# Human blood plasma proteins in raw plasma, abundant-protein-depleted plasma and extracellular vesicles (rows 1–149 of 298)

Plasma from the same adult women was prepared for proteomics in three ways and digested with the same bead-based SP3 protocol. The first used raw plasma. The second first passed plasma through an antibody resin that removes the 14 most abundant plasma proteins, including albumin, the immunoglobulins, fibrinogen, haptoglobin and transferrin. The third pelleted extracellular vesicles, mainly larger microvesicles, by ultracentrifugation.

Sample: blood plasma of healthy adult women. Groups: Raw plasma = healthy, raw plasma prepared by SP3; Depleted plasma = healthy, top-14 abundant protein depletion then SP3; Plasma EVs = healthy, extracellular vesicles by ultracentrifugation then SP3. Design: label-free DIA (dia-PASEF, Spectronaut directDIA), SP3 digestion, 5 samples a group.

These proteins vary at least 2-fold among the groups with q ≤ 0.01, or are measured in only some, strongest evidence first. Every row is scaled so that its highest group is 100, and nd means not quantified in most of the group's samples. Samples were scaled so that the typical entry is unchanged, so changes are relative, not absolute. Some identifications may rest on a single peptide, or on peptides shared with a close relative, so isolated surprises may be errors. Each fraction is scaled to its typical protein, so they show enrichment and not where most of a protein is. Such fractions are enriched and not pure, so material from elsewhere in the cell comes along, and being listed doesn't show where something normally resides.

- IGHG3 Immunoglobulin heavy constant gamma 3; Raw plasma = 80, Depleted plasma = <1, Plasma EVs = 100
- IGHV5-51 Immunoglobulin heavy variable 5-51; Raw plasma = 21, Depleted plasma = <1, Plasma EVs = 100
- SLC4A1 Band 3 anion transport protein; Raw plasma = nd, Depleted plasma = <1, Plasma EVs = 100
- FGB Fibrinogen beta chain; Raw plasma = 54, Depleted plasma = <1, Plasma EVs = 100
- IGLV1-47 Immunoglobulin lambda variable 1-47; Raw plasma = 100, Depleted plasma = <1, Plasma EVs = 62
- FGG Fibrinogen gamma chain; Raw plasma = 94, Depleted plasma = 1, Plasma EVs = 100
- FGA Fibrinogen alpha chain; Raw plasma = 100, Depleted plasma = 1, Plasma EVs = 60
- HBA1 Hemoglobin subunit alpha; Raw plasma = 30, Depleted plasma = <1, Plasma EVs = 100
- IGKV3D-20 Immunoglobulin kappa variable 3D-20; Raw plasma = 100, Depleted plasma = 1, Plasma EVs = 64
- IGHG2 Immunoglobulin heavy constant gamma 2; Raw plasma = 57, Depleted plasma = 1, Plasma EVs = 100
- IGKV3D-15 Immunoglobulin kappa variable 3D-15; Raw plasma = 100, Depleted plasma = 1, Plasma EVs = 87
- IGLV3-25 Immunoglobulin lambda variable 3-25; Raw plasma = 100, Depleted plasma = <1, Plasma EVs = 95
- HP Haptoglobin; Raw plasma = 71, Depleted plasma = 2, Plasma EVs = 100
- IGKV3-20 Immunoglobulin kappa variable 3-20; Raw plasma = 100, Depleted plasma = 1, Plasma EVs = 66
- HBB Hemoglobin subunit beta; Raw plasma = 61, Depleted plasma = 1, Plasma EVs = 100
- IGKV3-15 Immunoglobulin kappa variable 3-15; Raw plasma = 100, Depleted plasma = 1, Plasma EVs = 62
- TF Serotransferrin; Raw plasma = 100, Depleted plasma = 2, Plasma EVs = 74
- IGKV3D-11/IGKV3-11 Immunoglobulin kappa variable 3D-11; Raw plasma = 100, Depleted plasma = 1, Plasma EVs = 49
- IGLC2 Immunoglobulin lambda constant 2; Raw plasma = 100, Depleted plasma = 1, Plasma EVs = 63
- HBG1 Hemoglobin subunit gamma-1; Raw plasma = 17, Depleted plasma = 1, Plasma EVs = 100
- IGHV3-30/IGHV3-30-5 Immunoglobulin heavy variable 3-30; Raw plasma = 100, Depleted plasma = 2, Plasma EVs = 64
- IGHV3-20 Immunoglobulin heavy variable 3-20; Raw plasma = 100, Depleted plasma = 1, Plasma EVs = 32
- P0DOX3 Immunoglobulin delta heavy chain; Raw plasma = 100, Depleted plasma = 1, Plasma EVs = 68
- IGLV1-44 Immunoglobulin lambda variable 1-44; Raw plasma = 100, Depleted plasma = 1, Plasma EVs = 74
- IGHV4-4 Immunoglobulin heavy variable 4-4; Raw plasma = 100, Depleted plasma = <1, Plasma EVs = 54
- IGHV4-34 Immunoglobulin heavy variable 4-34; Raw plasma = 100, Depleted plasma = 2, Plasma EVs = 76
- IGHV3-38 Probable non-functional immunoglobulin heavy variable 3-38; Raw plasma = 100, Depleted plasma = 2, Plasma EVs = 65
- IGKV1D-33/IGKV1-33 Immunoglobulin kappa variable 1D-33; Raw plasma = 100, Depleted plasma = 1, Plasma EVs = 33
- IGHV3-72 Immunoglobulin heavy variable 3-72; Raw plasma = 100, Depleted plasma = 2, Plasma EVs = 58
- P0DOX8 Immunoglobulin lambda-1 light chain; Raw plasma = 100, Depleted plasma = 2, Plasma EVs = 73
- IGKV1-17 Immunoglobulin kappa variable 1-17; Raw plasma = 100, Depleted plasma = 2, Plasma EVs = 84
- P0DOX6 Immunoglobulin mu heavy chain; Raw plasma = 100, Depleted plasma = 2, Plasma EVs = 82
- IGHV3-7 Immunoglobulin heavy variable 3-7; Raw plasma = 49, Depleted plasma = 3, Plasma EVs = 100
- FCN3 Ficolin-3; Raw plasma = 4, Depleted plasma = 18, Plasma EVs = 100
- ORM1 Alpha-1-acid glycoprotein 1; Raw plasma = 100, Depleted plasma = 4, Plasma EVs = 66
- IGHV3-35 Probable non-functional immunoglobulin heavy variable 3-35; Raw plasma = 100, Depleted plasma = 2, Plasma EVs = 76
- P0DOX5 Immunoglobulin gamma-1 heavy chain; Raw plasma = 100, Depleted plasma = 4, Plasma EVs = 68
- IGLV3-9 Immunoglobulin lambda variable 3-9; Raw plasma = 100, Depleted plasma = 2, Plasma EVs = 82
- IGHV3-64D Immunoglobulin heavy variable 3-64D; Raw plasma = 100, Depleted plasma = 1, Plasma EVs = 40
- IGKV1-16 Immunoglobulin kappa variable 1-16; Raw plasma = 100, Depleted plasma = 3, Plasma EVs = 90
- IGHV1-2 Immunoglobulin heavy variable 1-2; Raw plasma = 100, Depleted plasma = 3, Plasma EVs = 52
- IGKV2D-24/IGKV2-24 Probable non-functional immunoglobulin kappa variable 2D-24; Raw plasma = 100, Depleted plasma = 2, Plasma EVs = 38
- IGKV4-1 Immunoglobulin kappa variable 4-1; Raw plasma = 76, Depleted plasma = 3, Plasma EVs = 100
- A2M Alpha-2-macroglobulin; Raw plasma = 100, Depleted plasma = 3, Plasma EVs = 49
- P0DOX7 Immunoglobulin kappa light chain; Raw plasma = 100, Depleted plasma = 6, Plasma EVs = 96
- CFHR1 Complement factor H-related protein 1; Raw plasma = 5, Depleted plasma = 100, Plasma EVs = 9
- PRDX2 Peroxiredoxin-2; Raw plasma = 4, Depleted plasma = 5, Plasma EVs = 100
- IGLV7-43 Immunoglobulin lambda variable 7-43; Raw plasma = 100, Depleted plasma = <1, Plasma EVs = 36
- IGLV3-21 Immunoglobulin lambda variable 3-21; Raw plasma = 75, Depleted plasma = 2, Plasma EVs = 100
- IGKV1-8 Immunoglobulin kappa variable 1-8; Raw plasma = 100, Depleted plasma = 3, Plasma EVs = 35
- IGKV2D-29 Immunoglobulin kappa variable 2D-29; Raw plasma = 100, Depleted plasma = 6, Plasma EVs = 51
- F2 Prothrombin; Raw plasma = 12, Depleted plasma = 100, Plasma EVs = 9
- IGLV2-18 Immunoglobulin lambda variable 2-18; Raw plasma = 67, Depleted plasma = 3, Plasma EVs = 100
- IGHV1-69 Immunoglobulin heavy variable 1-69; Raw plasma = 100, Depleted plasma = 6, Plasma EVs = 82
- IGKV1-39/IGKV1D-39 Immunoglobulin kappa variable 1-39; Raw plasma = 49, Depleted plasma = 3, Plasma EVs = 100
- ORM2 Alpha-1-acid glycoprotein 2; Raw plasma = 100, Depleted plasma = 6, Plasma EVs = 71
- ANK1 Ankyrin-1; Raw plasma = nd, Depleted plasma = 2, Plasma EVs = 100
- IGKC Immunoglobulin kappa constant; Raw plasma = 100, Depleted plasma = 7, Plasma EVs = 8
- IGHM Immunoglobulin heavy constant mu; Raw plasma = 27, Depleted plasma = 4, Plasma EVs = 100
- CLEC3B Tetranectin; Raw plasma = 21, Depleted plasma = 100, Plasma EVs = 9
- IGHV3-49 Immunoglobulin heavy variable 3-49; Raw plasma = 42, Depleted plasma = 3, Plasma EVs = 100
- JCHAIN Immunoglobulin J chain; Raw plasma = 100, Depleted plasma = 3, Plasma EVs = 59
- CFH Complement factor H; Raw plasma = 21, Depleted plasma = 100, Plasma EVs = 12
- CAT Catalase; Raw plasma = 8, Depleted plasma = 8, Plasma EVs = 100
- P0DOX2 Immunoglobulin alpha-2 heavy chain; Raw plasma = 100, Depleted plasma = 7, Plasma EVs = 92
- IGHV3-15 Immunoglobulin heavy variable 3-15; Raw plasma = 100, Depleted plasma = 5, Plasma EVs = 47
- SERPINA1 Alpha-1-antitrypsin; Raw plasma = 100, Depleted plasma = 10, Plasma EVs = 78
- IGHV3-9/IGHV3-43D Immunoglobulin heavy variable 3-9; Raw plasma = 100, Depleted plasma = 3, Plasma EVs = 78
- C4BPB C4b-binding protein beta chain; Raw plasma = 15, Depleted plasma = 100, Plasma EVs = 12
- ALAD Delta-aminolevulinic acid dehydratase; Raw plasma = nd, Depleted plasma = 4, Plasma EVs = 100
- IGHG4 Immunoglobulin heavy constant gamma 4; Raw plasma = 64, Depleted plasma = 9, Plasma EVs = 100
- CFI Complement factor I; Raw plasma = 20, Depleted plasma = 100, Plasma EVs = 16
- ATRN Attractin; Raw plasma = 23, Depleted plasma = 100, Plasma EVs = 17
- HPR Haptoglobin-related protein; Raw plasma = 50, Depleted plasma = 5, Plasma EVs = 100
- PLG Plasminogen; Raw plasma = 31, Depleted plasma = 100, Plasma EVs = 20
- BTD Biotinidase; Raw plasma = 21, Depleted plasma = 100, Plasma EVs = 16
- IGHD Immunoglobulin heavy constant delta; Raw plasma = 100, Depleted plasma = 4, Plasma EVs = 73
- SERPINA6 Corticosteroid-binding globulin; Raw plasma = 13, Depleted plasma = 100, Plasma EVs = 20
- CFP Properdin; Raw plasma = 24, Depleted plasma = 100, Plasma EVs = 17
- PON3 Serum paraoxonase/lactonase 3; Raw plasma = 100, Depleted plasma = 63, Plasma EVs = 18
- F12 Coagulation factor XII; Raw plasma = 44, Depleted plasma = 100, Plasma EVs = 20
- IGHA1 Immunoglobulin heavy constant alpha 1; Raw plasma = 100, Depleted plasma = 14, Plasma EVs = 65
- LTF Lactotransferrin; Raw plasma = 100, Depleted plasma = 10, Plasma EVs = 45
- APOD Apolipoprotein D; Raw plasma = 33, Depleted plasma = 100, Plasma EVs = 17
- APEH Acylamino-acid-releasing enzyme; Raw plasma = nd, Depleted plasma = 8, Plasma EVs = 100
- IGLC7 Immunoglobulin lambda constant 7; Raw plasma = 42, Depleted plasma = 10, Plasma EVs = 100
- EIF5A Eukaryotic translation initiation factor 5A-1; Raw plasma = nd, Depleted plasma = 100, Plasma EVs = 8
- F7 Coagulation factor VII; Raw plasma = nd, Depleted plasma = 100, Plasma EVs = 10
- ALB Albumin; Raw plasma = 100, Depleted plasma = 22, Plasma EVs = 62
- IGHV3-64 Immunoglobulin heavy variable 3-64; Raw plasma = 100, Depleted plasma = nd, Plasma EVs = 16
- CD59 CD59 glycoprotein; Raw plasma = nd, Depleted plasma = 11, Plasma EVs = 100
- F11 Coagulation factor XI; Raw plasma = 24, Depleted plasma = 100, Plasma EVs = 21
- APOH Beta-2-glycoprotein 1; Raw plasma = 25, Depleted plasma = 100, Plasma EVs = 19
- APOA2 Apolipoprotein A-II; Raw plasma = 100, Depleted plasma = 19, Plasma EVs = 50
- CRISP3 Cysteine-rich secretory protein 3; Raw plasma = 25, Depleted plasma = 100, Plasma EVs = 24
- EZR Ezrin; Raw plasma = nd, Depleted plasma = 9, Plasma EVs = 100
- F10 Coagulation factor X; Raw plasma = 23, Depleted plasma = 100, Plasma EVs = 22
- UBB/UBC/RPS27A/… Polyubiquitin-B; Raw plasma = 66, Depleted plasma = 16, Plasma EVs = 100
- MGP Matrix Gla protein; Raw plasma = nd, Depleted plasma = 9, Plasma EVs = 100
- PRDX1 Peroxiredoxin-1; Raw plasma = 19, Depleted plasma = 16, Plasma EVs = 100
- PSMA7 Proteasome subunit alpha type-7; Raw plasma = 9, Depleted plasma = nd, Plasma EVs = 100
- RBP4 Retinol-binding protein 4; Raw plasma = 22, Depleted plasma = 100, Plasma EVs = 42
- C1S Complement C1s subcomponent; Raw plasma = 82, Depleted plasma = 100, Plasma EVs = 31
- MST1 Hepatocyte growth factor-like protein; Raw plasma = 38, Depleted plasma = 100, Plasma EVs = 23
- PGD 6-phosphogluconate dehydrogenase, decarboxylating; Raw plasma = nd, Depleted plasma = 10, Plasma EVs = 100
- APOC3 Apolipoprotein C-III; Raw plasma = 47, Depleted plasma = 12, Plasma EVs = 100
- AFM Afamin; Raw plasma = 39, Depleted plasma = 100, Plasma EVs = 33
- C2 Complement C2; Raw plasma = 87, Depleted plasma = 100, Plasma EVs = 31
- APOA1 Apolipoprotein A-I; Raw plasma = 100, Depleted plasma = 31, Plasma EVs = 96
- MSN Moesin; Raw plasma = nd, Depleted plasma = 13, Plasma EVs = 100
- C7 Complement component C7; Raw plasma = 35, Depleted plasma = 100, Plasma EVs = 26
- CPN2 Carboxypeptidase N subunit 2; Raw plasma = 31, Depleted plasma = 100, Plasma EVs = 29
- GAPDH Glyceraldehyde-3-phosphate dehydrogenase; Raw plasma = 79, Depleted plasma = 11, Plasma EVs = 100
- IGHV1-46 Immunoglobulin heavy variable 1-46; Raw plasma = 100, Depleted plasma = nd, Plasma EVs = 15
- COLEC10 Collectin-10; Raw plasma = nd, Depleted plasma = 100, Plasma EVs = 16
- HGFAC Hepatocyte growth factor activator serine protease; Raw plasma = 39, Depleted plasma = 100, Plasma EVs = 27
- KLKB1 Plasma kallikrein; Raw plasma = 39, Depleted plasma = 100, Plasma EVs = 27
- GC Vitamin D-binding protein; Raw plasma = 50, Depleted plasma = 100, Plasma EVs = 33
- SPP2 Secreted phosphoprotein 24; Raw plasma = nd, Depleted plasma = 16, Plasma EVs = 100
- LBP Lipopolysaccharide-binding protein; Raw plasma = 39, Depleted plasma = 28, Plasma EVs = 100
- PSMA1 Proteasome subunit alpha type-1; Raw plasma = nd, Depleted plasma = 14, Plasma EVs = 100
- SERPINF1 Pigment epithelium-derived factor; Raw plasma = 35, Depleted plasma = 100, Plasma EVs = 39
- HABP2 Factor VII-activating protease; Raw plasma = 66, Depleted plasma = 31, Plasma EVs = 100
- CFHR5 Complement factor H-related protein 5; Raw plasma = 50, Depleted plasma = 100, Plasma EVs = 29
- F9 Coagulation factor IX; Raw plasma = 35, Depleted plasma = 100, Plasma EVs = 32
- EFEMP1 EGF-containing fibulin-like extracellular matrix protein 1; Raw plasma = 86, Depleted plasma = 25, Plasma EVs = 100
- S100A8 Protein S100-A8; Raw plasma = 100, Depleted plasma = 23, Plasma EVs = 71
- APCS Serum amyloid P-component; Raw plasma = 33, Depleted plasma = 100, Plasma EVs = 25
- C5 Complement C5; Raw plasma = 42, Depleted plasma = 100, Plasma EVs = 36
- C1QC Complement C1q subcomponent subunit C; Raw plasma = 28, Depleted plasma = 100, Plasma EVs = 33
- C6 Complement component C6; Raw plasma = 34, Depleted plasma = 100, Plasma EVs = 43
- HLA-A HLA class I histocompatibility antigen, A alpha chain; Raw plasma = nd, Depleted plasma = 15, Plasma EVs = 100
- IGHV1-18 Immunoglobulin heavy variable 1-18; Raw plasma = 100, Depleted plasma = nd, Plasma EVs = 19
- AMBP Protein AMBP; Raw plasma = 68, Depleted plasma = 100, Plasma EVs = 36
- HRG Histidine-rich glycoprotein; Raw plasma = 35, Depleted plasma = 100, Plasma EVs = 28
- F13B Coagulation factor XIII B chain; Raw plasma = 37, Depleted plasma = 100, Plasma EVs = 54
- APMAP Adipocyte plasma membrane-associated protein; Raw plasma = 100, Depleted plasma = 15, Plasma EVs = 43
- GSTP1 Glutathione S-transferase P; Raw plasma = nd, Depleted plasma = 14, Plasma EVs = 100
- C4BPA C4b-binding protein alpha chain; Raw plasma = 44, Depleted plasma = 100, Plasma EVs = 34
- KNG1 Kininogen-1; Raw plasma = 38, Depleted plasma = 100, Plasma EVs = 40
- MUCL1 Mucin-like protein 1; Raw plasma = 100, Depleted plasma = 14, Plasma EVs = nd
- CA1 Carbonic anhydrase 1; Raw plasma = 31, Depleted plasma = 33, Plasma EVs = 100
- BCHE Cholinesterase; Raw plasma = 40, Depleted plasma = 100, Plasma EVs = 35
- GSR Glutathione reductase, mitochondrial; Raw plasma = 18, Depleted plasma = 100, Plasma EVs = 26
- IGHV3-38-3 Probable non-functional immunoglobulin heavy variable 3-38-3; Raw plasma = 16, Depleted plasma = nd, Plasma EVs = 100
- P4HB Protein disulfide-isomerase; Raw plasma = nd, Depleted plasma = 17, Plasma EVs = 100
- JUP Junction plakoglobin; Raw plasma = 100, Depleted plasma = 15, Plasma EVs = nd
- C8B Complement component C8 beta chain; Raw plasma = 42, Depleted plasma = 100, Plasma EVs = 33
- CFHR3 Complement factor H-related protein 3; Raw plasma = 36, Depleted plasma = 100, Plasma EVs = 51

Immunoglobulin chains, fibrinogen, haptoglobin and transferrin are nearly lost from depleted plasma, which is what the depletion resin is designed to do. Proteins that the resin does not capture, such as alpha-1B-glycoprotein and the acid-labile subunit of the IGF complex, peak in depleted plasma instead. Hemoglobin and band 3 peak in the vesicle pellet, which points to red-cell-derived vesicles or red-cell carryover. The pellet also retains much fibrinogen and immunoglobulin, probably because soluble protein complexes and aggregates sediment along with the vesicles.